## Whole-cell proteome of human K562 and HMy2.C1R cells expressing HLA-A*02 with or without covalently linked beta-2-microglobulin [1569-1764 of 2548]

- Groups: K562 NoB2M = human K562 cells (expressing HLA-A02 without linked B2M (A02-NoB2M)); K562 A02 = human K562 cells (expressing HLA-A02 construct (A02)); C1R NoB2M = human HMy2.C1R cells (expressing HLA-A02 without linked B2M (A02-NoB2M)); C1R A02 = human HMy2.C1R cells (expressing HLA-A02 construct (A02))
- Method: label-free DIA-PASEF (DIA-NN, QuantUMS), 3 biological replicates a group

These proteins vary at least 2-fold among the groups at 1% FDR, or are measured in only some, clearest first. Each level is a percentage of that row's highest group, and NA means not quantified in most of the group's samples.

gene	accession	name	K562 NoB2M	K562 A02	C1R NoB2M	C1R A02
ABHD4	Q8TB40	(Lyso)-N-acylphosphatidylethanolamine lipase	62	100	NA	27
MME	P08473	Neprilysin	31	100	NA	NA
LACTB	P83111	Serine beta-lactamase-like protein LACTB, mitochondrial	41	48	100	66
RBBP4	Q09028	Histone-binding protein RBBP4	100	80	49	59
FUCA1	P04066	Tissue alpha-L-fucosidase	45	56	100	76
SCARB2	Q14108	Lysosome membrane protein 2	33	59	100	60
DENND4A	Q7Z401	C-myc promoter-binding protein	55	46	100	87
LYN	P07948	Tyrosine-protein kinase Lyn	94	100	46	60
PTP4A2	Q12974	Protein tyrosine phosphatase type IVA 2	95	100	48	43
ACTR3	P61158	Actin-related protein 3	48	60	100	94
ZNF888	P0CJ79	Zinc finger protein 888	100	73	26	NA
UTRN	P46939	Utrophin	48	56	100	92
TMEM181	Q9P2C4	Transmembrane protein 181	82	100	44	35
TDG	Q13569	G/T mismatch-specific thymine DNA glycosylase	43	42	100	74
CCDC124	Q96CT7	Coiled-coil domain-containing protein 124	61	48	99	100
CYBC1	Q9BQA9	Cytochrome b-245 chaperone 1	44	54	100	73
KIF23	Q02241	Kinesin-like protein KIF23	55	47	73	100
EIF4EBP1	Q13541	Eukaryotic translation initiation factor 4E-binding protein 1	95	100	57	38
ABCB10	Q9NRK6	ATP-binding cassette sub-family B member 10, mitochondrial	100	71	46	46
DNAJA2	O60884	DnaJ homolog subfamily A member 2	51	49	97	100
YPEL5	P62699	Protein yippee-like 5	83	100	64	46
FBXW4	P57775	F-box/WD repeat-containing protein 4	42	40	100	91
LCK	P06239	Tyrosine-protein kinase Lck	51	45	100	81
API5	Q9BZZ5	Apoptosis inhibitor 5	89	100	48	46
GGA2	Q9UJY4	ADP-ribosylation factor-binding protein GGA2	49	47	88	100
NUP43	Q8NFH3	Nucleoporin Nup43	100	84	50	65
CHAF1B	Q13112	Chromatin assembly factor 1 subunit B	100	81	48	79
C3	P01024	Complement C3	36	45	66	100
MARS2	Q96GW9	Methionine--tRNA ligase, mitochondrial	49	47	100	93
MTMR2	Q13614	Phosphatidylinositol-3,5-bisphosphate 3-phosphatase MTMR2	59	44	75	100
TENT4B	Q8NDF8	Terminal nucleotidyltransferase 4B	58	46	93	100
PRR11	Q96HE9	Proline-rich protein 11	54	38	61	100
TIMM22	Q9Y584	Mitochondrial import inner membrane translocase subunit Tim22	100	94	30	29
TBC1D14	Q9P2M4	TBC1 domain family member 14	100	98	35	37
STMN1	P16949	Stathmin	82	100	36	35
UBE2S	Q16763	Ubiquitin-conjugating enzyme E2 S	100	54	40	90
SKIC8	Q9GZS3	Superkiller complex protein 8	52	49	95	100
ARFGAP3	Q9NP61	ADP-ribosylation factor GTPase-activating protein 3	50	59	100	91
VSIR	Q9H7M9	V-type immunoglobulin domain-containing suppressor of T-cell activation	72	100	39	34
PRXL2C	Q7RTV5	Peroxiredoxin-like 2C	67	31	100	64
LPCAT3	Q6P1A2	Lysophospholipid acyltransferase 5	52	47	100	99
AZI2	Q9H6S1	5-azacytidine-induced protein 2	100	72	40	45
ATP6V1B2	P21281	V-type proton ATPase subunit B, brain isoform	100	94	51	46
MAST3	O60307	Microtubule-associated serine/threonine-protein kinase 3	42	49	100	78
CHM	P24386	Rab proteins geranylgeranyltransferase component A 1	40	50	100	89
UBL7	Q96S82	Ubiquitin-like protein 7	100	95	43	56
RTEL1	Q9NZ71	Regulator of telomere elongation helicase 1	44	37	65	100
TMOD2	Q9NZR1	Tropomodulin-2	48	62	100	85
CLSPN	Q9HAW4	Claspin	100	83	37	56
MOCS3	O95396	Adenylyltransferase and sulfurtransferase MOCS3	60	44	100	100
MAN2B2	Q9Y2E5	Epididymis-specific alpha-mannosidase	44	66	100	66
JPT1	Q9UK76	Jupiter microtubule associated homolog 1	43	45	76	100
DUSP23	Q9BVJ7	Dual specificity protein phosphatase 23	100	94	54	49
MYO19	Q96H55	Unconventional myosin-XIX	82	100	46	46
ALKBH8	Q96BT7	tRNA (carboxymethyluridine(34)-5-O)-methyltransferase ALKBH8	44	48	100	86
RNF123	Q5XPI4	E3 ubiquitin-protein ligase RNF123	100	96	52	44
RNASEH2B	Q5TBB1	Ribonuclease H2 subunit B	50	48	96	100
RAB5IF	Q9BUV8	GEL complex subunit OPTI	49	36	87	100
CNPY4	Q8N129	Protein canopy homolog 4	42	36	100	83
MT1M/MT2A/MT1E/…	Q8N339	Metallothionein-1M	33	69	79	100
ZNF845	Q96IR2	Zinc finger protein 845	100	88	47	35
TARBP1	Q13395	tRNA (guanosine(18)-2'-O)-methyltransferase TARBP1	43	48	84	100
ISCU	Q9H1K1	Iron-sulfur cluster assembly enzyme ISCU	100	93	45	44
RIPOR1	Q6ZS17	Rho family-interacting cell polarization regulator 1	59	44	100	83
GGA1	Q9UJY5	ADP-ribosylation factor-binding protein GGA1	48	50	100	87
RBSN	Q9H1K0	Rabenosyn-5	100	98	57	49
ATP6AP2	O75787	Renin receptor	63	44	88	100
USP32	Q8NFA0	Ubiquitin carboxyl-terminal hydrolase 32	100	82	45	65
CDC34	P49427	Ubiquitin-conjugating enzyme E2 R1	100	75	49	51
MARK2	Q7KZI7	Serine/threonine-protein kinase MARK2	100	95	53	50
AGFG1	P52594	Arf-GAP domain and FG repeat-containing protein 1	49	47	100	92
FYN	P06241	Tyrosine-protein kinase Fyn	44	42	84	100
ADO	Q96SZ5	2-aminoethanethiol dioxygenase	90	100	55	49
POLE2	P56282	DNA polymerase epsilon subunit 2	100	74	45	70
GPALPP1	Q8IXQ4	GPALPP motifs-containing protein 1	48	49	100	99
NADK2	Q4G0N4	NAD kinase 2, mitochondrial	76	100	48	45
MFF	Q9GZY8	Mitochondrial fission factor	48	52	96	100
TIMM9	Q9Y5J7	Mitochondrial import inner membrane translocase subunit Tim9	84	100	45	34
CD33	P20138	Myeloid cell surface antigen CD33	100	92	30	NA
CLCN7	P51798	H(+)/Cl(-) exchange transporter 7	85	100	57	46
KCTD5	Q9NXV2	BTB/POZ domain-containing protein KCTD5	56	39	97	100
OAS3	Q9Y6K5	2'-5'-oligoadenylate synthase 3	37	79	100	59
RETREG2	Q8NC44	Reticulophagy regulator 2	48	56	100	99
TPM4	P67936	Tropomyosin alpha-4 chain	43	64	100	77
STIP1	P31948	Stress-induced-phosphoprotein 1	93	100	51	49
CERS6	Q6ZMG9	Ceramide synthase 6	46	46	95	100
HAT1	O14929	Histone acetyltransferase type B catalytic subunit	100	71	46	70
CRTC1	Q6UUV9	CREB-regulated transcription coactivator 1	31	50	95	100
RAD51D	O75771	DNA repair protein RAD51 homolog 4	100	93	38	64
CWF19L1	Q69YN2	CWF19-like protein 1	55	48	84	100
PIP5K1A	Q99755	Phosphatidylinositol 4-phosphate 5-kinase type-1 alpha	47	53	90	100
KBTBD4	Q9NVX7	Kelch repeat and BTB domain-containing protein 4	55	37	100	77
NF2	P35240	Merlin	57	49	100	93
ITGB1BP1	O14713	Integrin beta-1-binding protein 1	40	42	100	85
ZNF184	Q99676	Zinc finger protein 184	82	100	44	39
MARCHF5	Q9NX47	E3 ubiquitin-protein ligase MARCHF5	100	99	47	50
HIF1AN	Q9NWT6	Hypoxia-inducible factor 1-alpha inhibitor	49	52	96	100
RWDD2B	P57060	RWD domain-containing protein 2B	54	41	100	95
COMMD3	Q9UBI1	COMM domain-containing protein 3	49	46	92	100
FCHO2	Q0JRZ9	F-BAR domain only protein 2	100	85	45	39
CYP51A1	Q16850	Lanosterol 14-alpha demethylase	88	100	44	72
ZCRB1	Q8TBF4	Zinc finger CCHC-type and RNA-binding motif-containing protein 1	49	48	100	99
AP3S2	P59780	AP-3 complex subunit sigma-2	49	47	93	100
RRP8	O43159	Ribosomal RNA-processing protein 8	94	100	52	46
ME1	P48163	NADP-dependent malic enzyme	61	41	100	92
CCNE1	P24864	G1/S-specific cyclin-E1	51	39	100	90
CEBPB	P17676	CCAAT/enhancer-binding protein beta	100	72	51	42
MEAK7	Q6P9B6	MTOR-associated protein MEAK7	95	100	64	46
ZYX	Q15942	Zyxin	78	100	54	42
ILKAP	Q9H0C8	Integrin-linked kinase-associated serine/threonine phosphatase 2C	58	49	94	100
SLC12A9	Q9BXP2	Solute carrier family 12 member 9	100	90	45	49
CUX1	P39880	Homeobox protein cut-like 1	81	100	58	50
SKA3	Q8IX90	Spindle and kinetochore-associated protein 3	100	74	43	82
GRAMD1A	Q96CP6	Protein Aster-A	62	42	100	87
E2F2	Q14209	Transcription factor E2F2	35	28	48	100
NCEH1	Q6PIU2	Neutral cholesterol ester hydrolase 1	45	49	100	91
EIF2S2	P20042	Eukaryotic translation initiation factor 2 subunit 2	100	87	48	55
TECPR2	O15040	Tectonin beta-propeller repeat-containing protein 2	38	36	100	92
HMGN5	P82970	High mobility group nucleosome-binding domain-containing protein 5	62	48	86	100
AKAP17A	Q02040	A-kinase anchor protein 17A	50	50	100	100
RTN2	O75298	Reticulon-2	86	100	65	46
CDC25C	P30307	M-phase inducer phosphatase 3	100	87	46	69
PWWP3A	Q2TAK8	PWWP domain-containing DNA repair factor 3A	53	39	87	100
TBC1D22B	Q9NU19	TBC1 domain family member 22B	100	96	47	46
CHMP4B	Q9H444	Charged multivesicular body protein 4b	49	46	100	84
TMEM179B	Q7Z7N9	Transmembrane protein 179B	78	100	31	34
GPHN	Q9NQX3	Gephyrin	47	49	100	91
ITPR3	Q14573	Inositol 1,4,5-trisphosphate-gated calcium channel ITPR3	86	100	61	48
CALCOCO2	Q13137	Calcium-binding and coiled-coil domain-containing protein 2	79	49	65	100
PGAM1	P18669	Phosphoglycerate mutase 1	44	52	100	91
FYCO1	Q9BQS8	FYVE and coiled-coil domain-containing protein 1	88	100	54	48
NANS	Q9NR45	N-acetylneuraminate-9-phosphate synthase	84	100	52	47
SPIN4	Q56A73	Spindlin-4	100	74	37	42
CHCHD1	Q96BP2	Small ribosomal subunit protein mS37	80	100	45	50
CLN3	Q13286	Battenin	100	75	39	59
HMGCL	P35914	Hydroxymethylglutaryl-CoA lyase, mitochondrial	77	100	55	47
DAP	P51397	Death-associated protein 1	78	100	47	31
FMNL3	Q8IVF7	Formin-like protein 3	84	100	61	44
PECR	Q9BY49	Peroxisomal trans-2-enoyl-CoA reductase	39	84	92	100
RNF14	Q9UBS8	E3 ubiquitin-protein ligase RNF14	100	89	45	50
PLEKHG2	Q9H7P9	Pleckstrin homology domain-containing family G member 2	41	41	100	72
SRI	P30626	Sorcin	73	100	56	36
LRRC59	Q96AG4	Leucine-rich repeat-containing protein 59	100	99	49	49
EEF1AKMT2	Q5JPI9	EEF1A lysine methyltransferase 2	100	87	36	45
TOMM70	O94826	Mitochondrial import receptor subunit TOM70	92	100	54	48
ITPRID2	P28290	Protein ITPRID2	85	100	45	48
CERS2	Q96G23	Ceramide synthase 2	100	80	56	49
ADD3	Q9UEY8	Gamma-adducin	100	91	50	63
ABI2	Q9NYB9	Abl interactor 2	33	68	100	87
RNPEPL1	Q9HAU8	Aminopeptidase RNPEPL1	38	44	100	63
RASSF7	Q02833	Ras association domain-containing protein 7	100	79	38	31
ARHGAP27	Q6ZUM4	Rho GTPase-activating protein 27	41	50	100	81
ASPM	Q8IZT6	Abnormal spindle-like microcephaly-associated protein	100	65	47	66
PJA2	O43164	E3 ubiquitin-protein ligase Praja-2	99	100	43	54
COTL1	Q14019	Coactosin-like protein	38	55	100	53
ELP3	Q9H9T3	Elongator complex protein 3	100	100	51	47
CYP4V2	Q6ZWL3	Cytochrome P450 4V2	72	100	38	34
CD58	P19256	Lymphocyte function-associated antigen 3	50	49	100	76
AMZ2	Q86W34	Archaemetzincin-2	47	40	92	100
NDUFA4	O00483	Cytochrome c oxidase subunit NDUFA4	44	74	100	92
AGK	Q53H12	Acylglycerol kinase, mitochondrial	95	100	56	50
LMTK2	Q8IWU2	Serine/threonine-protein kinase LMTK2	95	100	42	42
METTL5	Q9NRN9	rRNA N(6)-adenosine-methyltransferase METTL5	100	96	42	62
TRIQK	Q629K1	Triple QxxK/R motif-containing protein	51	100	52	41
NFIC	P08651	Nuclear factor 1 C-type	90	100	43	40
FHL1	Q13642	Four and a half LIM domains protein 1	NA	NA	100	32
ISOC2	Q96AB3	Isochorismatase domain-containing protein 2	89	100	78	50
CEP97	Q8IW35	Centrosomal protein of 97 kDa	88	100	48	56
EVI5L	Q96CN4	EVI5-like protein	44	43	100	91
TIMM29	Q9BSF4	Mitochondrial import inner membrane translocase subunit Tim29	97	100	50	48
TRIP10	Q15642	Cdc42-interacting protein 4	73	100	67	50
PDXDC1	Q6P996	Pyridoxal-dependent decarboxylase domain-containing protein 1	49	59	100	85
MSANTD2	Q6P1R3	Myb/SANT-like DNA-binding domain-containing protein 2	29	26	73	100
YTHDC2	Q9H6S0	3'-5' RNA helicase YTHDC2	55	48	93	100
CFL2	Q9Y281	Cofilin-2	99	100	45	47
EIF4A3	P38919	Eukaryotic initiation factor 4A-III	48	47	100	100
LMBR1	Q8WVP7	Limb region 1 protein homolog	100	92	43	46
VPS41	P49754	Vacuolar protein sorting-associated protein 41 homolog	82	100	62	49
BRAP	Q7Z569	BRCA1-associated protein	84	100	47	49
COX17	Q14061	Cytochrome c oxidase copper chaperone	45	40	100	98
MVK	Q03426	Mevalonate kinase	64	49	89	100
ABHD3	Q8WU67	Phospholipase ABHD3	100	74	22	NA
NUDT14	O95848	Uridine diphosphate glucose pyrophosphatase NUDT14	40	81	100	88
CAMLG	P49069	Guided entry of tail-anchored proteins factor CAMLG	55	46	100	78
AFF1	P51825	AF4/FMR2 family member 1	93	100	47	54
ERGIC3	Q9Y282	Endoplasmic reticulum-Golgi intermediate compartment protein 3	51	47	100	99
MAPK14	Q16539	Mitogen-activated protein kinase 14	85	100	48	45
TCF12	Q99081	Transcription factor 12	100	76	41	52
GTPBP6	O43824	Putative GTP-binding protein 6	49	49	100	100
EXOG	Q9Y2C4	Nuclease EXOG, mitochondrial	58	43	90	100
ERCC6L	Q2NKX8	DNA excision repair protein ERCC-6-like	63	50	85	100
CPNE2	Q96FN4	Copine-2	79	100	43	45
SZT2	Q5T011	KICSTOR complex protein SZT2	41	56	100	85
PARVB	Q9HBI1	Beta-parvin	100	85	44	49
YAF2	Q8IY57	YY1-associated factor 2	66	30	62	100
FBXO9	Q9UK97	F-box only protein 9	43	30	51	100